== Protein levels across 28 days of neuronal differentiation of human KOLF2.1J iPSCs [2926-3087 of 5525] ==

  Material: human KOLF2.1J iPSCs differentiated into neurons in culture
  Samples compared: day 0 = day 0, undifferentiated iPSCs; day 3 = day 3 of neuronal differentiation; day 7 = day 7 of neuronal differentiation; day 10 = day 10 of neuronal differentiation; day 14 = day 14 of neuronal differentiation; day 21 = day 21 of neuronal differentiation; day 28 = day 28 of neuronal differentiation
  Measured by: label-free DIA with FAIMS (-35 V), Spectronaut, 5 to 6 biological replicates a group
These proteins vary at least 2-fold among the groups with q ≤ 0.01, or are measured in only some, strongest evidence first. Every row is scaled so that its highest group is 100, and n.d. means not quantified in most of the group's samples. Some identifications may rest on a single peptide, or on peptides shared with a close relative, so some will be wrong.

gene,accession,description,day 0,day 3,day 7,day 10,day 14,day 21,day 28
ZDHHC6,Q9H6R6,Palmitoyltransferase ZDHHC6,16,47,72,84,100,91,85
KCTD21,Q4G0X4,BTB/POZ domain-containing protein KCTD21,15,51,45,51,75,74,100
CSNK1G3,Q9Y6M4,Casein kinase I isoform gamma-3,72,41,42,50,63,85,100
FABP5,Q01469,Fatty acid-binding protein 5,59,63,23,54,87,62,100
CSK,P41240,Tyrosine-protein kinase CSK,39,40,50,64,84,88,100
RPL13A,P40429,Large ribosomal subunit protein uL13,100,80,60,49,47,46,45
THEMIS2,Q5TEJ8,Protein THEMIS2,100,48,16,14,17,n.d.,n.d.
HSP90B1,P14625,Endoplasmin,96,100,60,50,45,37,39
TUBB4B,P68371,Tubulin beta-4B chain,26,43,23,79,100,75,98
NLN,Q9BYT8,"Neurolysin, mitochondrial",17,36,100,53,50,47,43
TRIP4,Q15650,Activating signal cointegrator 1,86,100,66,55,41,36,31
TAF3,Q5VWG9,Transcription initiation factor TFIID subunit 3,92,100,69,46,37,26,21
RUNDC3A,Q59EK9,RUN domain-containing protein 3A,n.d.,34,83,100,90,96,93
PTK2,Q05397,Focal adhesion kinase 1,100,91,64,69,60,49,42
RAB5C,P51148,Ras-related protein Rab-5C,40,48,85,77,86,91,100
R3HDM4,Q96D70,R3H domain-containing protein 4,100,42,n.d.,27,27,23,n.d.
PGD,P52209,"6-phosphogluconate dehydrogenase, decarboxylating",65,49,64,82,92,91,100
SLC1A4,P43007,Neutral amino acid transporter A,n.d.,24,48,60,93,64,100
ARHGAP1,Q07960,Rho GTPase-activating protein 1,100,52,43,59,55,56,54
GTF2H1,P32780,General transcription factor IIH subunit 1,100,93,26,26,25,25,12
DYNLRB1,Q9NP97,Dynein light chain roadblock-type 1,23,27,49,84,100,79,94
ACAD8,Q9UKU7,"Isobutyryl-CoA dehydrogenase, mitochondrial",42,53,74,86,88,95,100
NIPSNAP1,Q9BPW8,Protein NipSnap homolog 1,26,30,40,45,54,62,100
VPS18,Q9P253,Vacuolar protein sorting-associated protein 18 homolog,44,63,85,97,99,100,98
SOX11,P35716,Transcription factor SOX-11,28,74,100,84,52,50,43
CASP3,P42574,Caspase-3,39,31,83,100,78,41,45
ARSF,P54793,Arylsulfatase F,n.d.,n.d.,100,69,70,71,26
EVL,Q9UI08,Ena/VASP-like protein,41,21,44,71,95,95,100
FHL3,Q13643,Four and a half LIM domains protein 3,100,57,18,28,42,36,41
MAP7D1,Q3KQU3,MAP7 domain-containing protein 1,34,70,90,91,89,87,100
SPPL2A,Q8TCT8,Signal peptide peptidase-like 2A,100,78,42,37,33,39,33
TAOK1,Q7L7X3,Serine/threonine-protein kinase TAO1,26,42,56,70,78,72,100
POLR1D,P0DPB6,DNA-directed RNA polymerases I and III subunit RPAC2,100,57,12,37,58,55,n.d.
ZYX,Q15942,Zyxin,100,34,25,38,35,31,26
PCDHA12,Q9UN75,Protocadherin alpha-12,39,n.d.,42,74,95,100,80
C11orf68,Q9H3H3,UPF0696 protein C11orf68,33,43,43,81,98,100,100
OXCT1,P55809,"Succinyl-CoA:3-ketoacid coenzyme A transferase 1, mitochondrial",30,38,37,58,61,77,100
GMDS,O60547,"GDP-mannose 4,6 dehydratase",100,49,33,36,31,56,73
PLEKHO1,Q53GL0,Pleckstrin homology domain-containing family O member 1,27,24,54,83,79,66,100
EIF3K,Q9UBQ5,Eukaryotic translation initiation factor 3 subunit K,100,68,27,24,31,36,19
NOSIP,Q9Y314,Nitric oxide synthase-interacting protein,100,66,66,64,50,39,39
CTBP1,Q13363,C-terminal-binding protein 1,28,43,60,88,100,66,68
GPC6,Q9Y625,Glypican-6,27,20,76,77,100,86,66
NR2C1,P13056,Nuclear receptor subfamily 2 group C member 1,86,100,59,40,31,21,31
DIS3,Q9Y2L1,Exosome complex exonuclease RRP44,100,99,78,75,64,54,47
CHD3,Q12873,Chromodomain-helicase-DNA-binding protein 3,20,88,100,77,80,79,90
ZBTB18,Q99592,Zinc finger and BTB domain-containing protein 18,n.d.,100,26,n.d.,n.d.,n.d.,n.d.
WIPF2,Q8TF74,WAS/WASL-interacting protein family member 2,43,33,52,100,92,94,90
ARHGEF4,Q9NR80,Rho guanine nucleotide exchange factor 4,100,53,n.d.,n.d.,17,24,37
PISD,Q9UG56,"Phosphatidylserine decarboxylase proenzyme, mitochondrial",100,43,45,26,37,40,38
CHD8,Q9HCK8,Chromodomain-helicase-DNA-binding protein 8,100,76,56,51,42,39,40
OPCML,Q14982,Opioid-binding protein/cell adhesion molecule,n.d.,n.d.,4,n.d.,46,29,100
CAST,P20810,Calpastatin,100,75,24,24,25,19,20
PPP2R5A,Q15172,Serine/threonine-protein phosphatase 2A 56 kDa regulatory subunit alpha isoform,100,42,16,14,35,n.d.,n.d.
KIAA0319L,Q8IZA0,Dyslexia-associated protein KIAA0319-like protein,30,20,42,63,71,100,72
KIAA1671,Q9BY89,Uncharacterized protein KIAA1671,100,43,20,9,14,15,n.d.
TBC1D20,Q96BZ9,TBC1 domain family member 20,31,61,100,85,72,64,64
TMEM237,Q96Q45,Transmembrane protein 237,100,51,21,29,19,n.d.,n.d.
EEF1B2,P24534,Elongation factor 1-beta,100,57,32,41,49,45,51
ORC4,O43929,Origin recognition complex subunit 4,100,79,56,41,42,37,44
MRPS34,P82930,Small ribosomal subunit protein mS34,100,51,40,44,39,37,25
SNX9,Q9Y5X1,Sorting nexin-9,50,100,77,72,63,58,58
IMP4,Q96G21,U3 small nucleolar ribonucleoprotein protein IMP4,100,84,45,31,38,35,24
TBL2,Q9Y4P3,Transducin beta-like protein 2,46,100,100,73,71,69,53
BRI3,O95415,Membrane protein BRI3,39,51,89,94,88,88,100
CDK10,Q15131,Cyclin-dependent kinase 10,73,100,24,58,53,47,n.d.
CNTN6,Q9UQ52,Contactin-6,n.d.,35,29,24,20,36,100
MGA,Q8IWI9,MAX gene-associated protein,40,34,14,12,9,8,100
TRIM66,O15016,Tripartite motif-containing protein 66,n.d.,n.d.,100,4,12,n.d.,18
SMARCE1,Q969G3,SWI/SNF-related matrix-associated actin-dependent regulator of chromatin subfamily E member 1,70,100,68,54,43,42,23
MAP1LC3A,Q9H492,Microtubule-associated protein 1 light chain 3 alpha,n.d.,n.d.,24,52,82,82,100
TGS1,Q96RS0,Trimethylguanosine synthase,100,64,25,20,16,20,14
TMEM126A,Q9H061,Transmembrane protein 126A,32,37,85,76,77,96,100
RPL10,P27635,Large ribosomal subunit protein uL16,69,42,44,50,60,100,17
PDP2,Q9P2J9,"[Pyruvate dehydrogenase [acetyl-transferring]]-phosphatase 2, mitochondrial",100,51,29,33,24,21,19
NADK,O95544,NAD kinase,100,70,n.d.,n.d.,n.d.,25,n.d.
NCSTN,Q92542,Nicastrin,57,100,50,37,29,40,31
MT-CO1,P00395,Cytochrome c oxidase subunit 1,32,15,100,59,63,81,64
RPL32,P62910,Large ribosomal subunit protein eL32,100,88,63,53,49,46,46
FN3KRP,Q9HA64,Ketosamine-3-kinase,33,81,48,74,86,100,96
PIF1,Q9H611,ATP-dependent DNA helicase PIF1,100,15,n.d.,n.d.,n.d.,n.d.,n.d.
LRATD2,Q96KN1,Protein LRATD2,57,21,54,97,100,95,69
PTP4A2,Q12974,Protein tyrosine phosphatase type IVA 2,43,32,41,69,81,89,100
RLF,Q13129,Zinc finger protein Rlf,60,100,71,40,36,37,33
ATXN2L,Q8WWM7,Ataxin-2-like protein,100,64,42,56,51,46,47
MTHFS,P49914,5-formyltetrahydrofolate cyclo-ligase,100,74,44,39,33,30,36
LIPE,Q05469,Hormone-sensitive lipase,38,51,85,100,93,95,92
RPS6KA2,Q15349,Ribosomal protein S6 kinase alpha-2,47,40,72,97,100,92,88
SLC5A6,Q9Y289,Sodium-dependent multivitamin transporter,100,43,30,38,46,54,49
PREB,Q9HCU5,Guanine nucleotide-exchange factor SEC12,40,60,92,82,92,91,100
GSS,P48637,Glutathione synthetase,57,71,45,71,80,89,100
YES1,P07947,Tyrosine-protein kinase Yes,100,56,46,31,34,41,46
KLF13,Q9Y2Y9,Krueppel-like factor 13,19,100,41,17,n.d.,n.d.,n.d.
PLA2G3,Q9NZ20,Group 3 secretory phospholipase A2,100,16,n.d.,n.d.,n.d.,n.d.,n.d.
CBL,P22681,E3 ubiquitin-protein ligase CBL,100,46,68,83,95,95,85
DDX49,Q9Y6V7,Probable ATP-dependent RNA helicase DDX49,100,87,65,52,41,41,54
RIOK1,Q9BRS2,Serine/threonine-protein kinase RIO1,100,53,44,42,39,38,46
CLPP,Q16740,"ATP-dependent Clp protease proteolytic subunit, mitochondrial",45,37,65,91,100,98,93
TMEM209,Q96SK2,Transmembrane protein 209,100,100,97,55,49,49,46
ADA,P00813,Adenosine deaminase,100,98,75,59,25,n.d.,n.d.
NMNAT1,Q9HAN9,Nicotinamide/nicotinic acid mononucleotide adenylyltransferase 1,32,100,92,72,66,52,55
GNAL,P38405,Guanine nucleotide-binding protein G(olf) subunit alpha,25,65,100,69,87,38,63
FIGLA,Q6QHK4,Factor in the germline alpha,100,54,52,46,40,34,31
LGALS3BP,Q08380,Galectin-3-binding protein,100,19,30,23,21,27,39
KDM3A,Q9Y4C1,Lysine-specific demethylase 3A,99,100,68,37,25,31,33
GRB10,Q13322,Growth factor receptor-bound protein 10,100,50,31,39,46,37,45
KSR1,Q8IVT5,Kinase suppressor of Ras 1,33,67,89,95,100,93,85
ATP5ME,P56385,"ATP synthase F(0) complex subunit e, mitochondrial",14,32,78,70,100,77,66
LRRC29,Q8WV35,,10,14,25,31,65,100,85
CEP44,Q9C0F1,Centrosomal protein of 44 kDa,56,100,16,n.d.,n.d.,n.d.,n.d.
RDH11,Q8TC12,Retinol dehydrogenase 11,67,47,90,81,88,97,100
RSF1,Q96T23,Remodeling and spacing factor 1,93,90,100,54,40,37,40
ERMP1,Q7Z2K6,Endoplasmic reticulum metallopeptidase 1,100,83,57,45,52,61,68
ZNF649,Q9BS31,Zinc finger protein 649,100,31,21,28,26,20,n.d.
ZNF516,Q92618,Zinc finger protein 516,5,100,33,17,13,11,10
SHROOM3,Q8TF72,Protein Shroom3,100,16,n.d.,n.d.,n.d.,n.d.,n.d.
MRPS9,P82933,Small ribosomal subunit protein uS9m,100,68,63,51,54,49,36
PPME1,Q9Y570,Protein phosphatase methylesterase 1,40,78,71,96,100,97,96
HADHA,P40939,"Trifunctional enzyme subunit alpha, mitochondrial",49,65,100,79,74,70,58
CENPI,Q92674,Centromere protein I,18,22,7,73,100,82,n.d.
RAB21,Q9UL25,Ras-related protein Rab-21,26,36,69,52,60,57,100
NRF1,Q16656,Nuclear respiratory factor 1,60,100,71,62,59,45,42
PSMB6,P28072,Proteasome subunit beta type-6,96,100,27,42,45,46,53
FHIP1B,Q8N612,FHF complex subunit HOOK-interacting protein 1B,30,45,70,100,93,83,86
RUSC1,Q9BVN2,AP-4 complex accessory subunit RUSC1,56,95,75,60,25,100,93
C11orf96,Q7Z7L8,Uncharacterized protein C11orf96,n.d.,33,51,100,63,57,n.d.
CD81,P60033,CD81 antigen,17,59,64,40,42,88,100
AGPAT5,Q9NUQ2,1-acyl-sn-glycerol-3-phosphate acyltransferase epsilon,100,72,39,21,25,29,35
TARS3,A2RTX5,"Threonine--tRNA ligase 2, cytoplasmic",41,100,66,52,55,68,88
SRSF8,Q9BRL6,Serine/arginine-rich splicing factor 8,36,54,100,95,85,87,70
ETF1,P62495,Eukaryotic peptide chain release factor subunit 1,100,72,52,55,49,43,43
ADI1,Q9BV57,Acireductone dioxygenase,100,99,42,78,55,43,27
NUP188,Q5SRE5,Nucleoporin NUP188,92,100,80,55,44,51,41
PITPNA,Q00169,Phosphatidylinositol transfer protein alpha isoform,31,35,60,90,100,85,100
USP16,Q9Y5T5,Ubiquitin carboxyl-terminal hydrolase 16,100,98,31,28,36,43,58
CPSF7,Q8N684,Cleavage and polyadenylation specificity factor subunit 7,100,79,90,32,13,46,36
UAP1,Q16222,UDP-N-acetylhexosamine pyrophosphorylase,48,100,39,38,35,33,34
NSA2,O95478,Ribosome biogenesis protein NSA2 homolog,100,86,61,42,32,27,27
PAXBP1,Q9Y5B6,PAX3- and PAX7-binding protein 1,67,100,64,50,42,45,34
PUS3,Q9BZE2,tRNA pseudouridine(38/39) synthase,100,98,n.d.,23,n.d.,16,n.d.
SETD1A,O15047,Histone-lysine N-methyltransferase SETD1A,91,100,84,67,62,56,43
TMEM165,Q9HC07,Putative divalent cation/proton antiporter TMEM165,100,61,34,31,27,n.d.,n.d.
ADAMTS7,Q9UKP4,A disintegrin and metalloproteinase with thrombospondin motifs 7,100,91,94,44,39,34,23
NDUFA5,Q16718,NADH dehydrogenase [ubiquinone] 1 alpha subcomplex subunit 5,18,22,73,100,90,93,82
UCK2,Q9BZX2,Uridine-cytidine kinase 2,100,36,18,17,24,n.d.,21
ARFGEF2,Q9Y6D5,Brefeldin A-inhibited guanine nucleotide-exchange protein 2,44,66,80,99,100,98,97
BRAP,Q7Z569,BRCA1-associated protein,100,93,58,66,59,50,44
RPS15,P62841,Small ribosomal subunit protein uS19,100,70,36,41,32,13,33
PYCR2,Q96C36,Pyrroline-5-carboxylate reductase 2,100,83,68,59,52,55,46
PTPRG,P23470,Receptor-type tyrosine-protein phosphatase gamma,43,55,62,54,65,94,100
SNX11,Q9Y5W9,Sorting nexin-11,28,53,80,90,100,97,99
GALE,Q14376,UDP-glucose 4-epimerase,44,39,64,63,78,85,100
TMSB10,P63313,Thymosin beta-10,18,16,36,31,32,43,100
RPAP1,Q9BWH6,RNA polymerase II-associated protein 1,100,60,48,48,43,43,44
DBR1,Q9UK59,Lariat debranching enzyme,33,34,52,59,56,86,100
MCM3AP,O60318,Germinal-center associated nuclear protein,89,100,98,60,57,52,41
ENO1,P06733,Alpha-enolase,100,75,46,57,64,65,71
SPAG5,Q96R06,Sperm-associated antigen 5,100,59,17,31,33,24,25
LRCH2,Q5VUJ6,Leucine-rich repeat and calponin homology domain-containing protein 2,29,46,100,87,70,47,31
NSFL1C,Q9UNZ2,NSFL1 cofactor p47,58,46,47,85,99,95,100
IRF2BP2,Q7Z5L9,Interferon regulatory factor 2-binding protein 2,51,100,52,42,23,28,27
PHF21A,Q96BD5,PHD finger protein 21A,33,82,100,69,58,50,41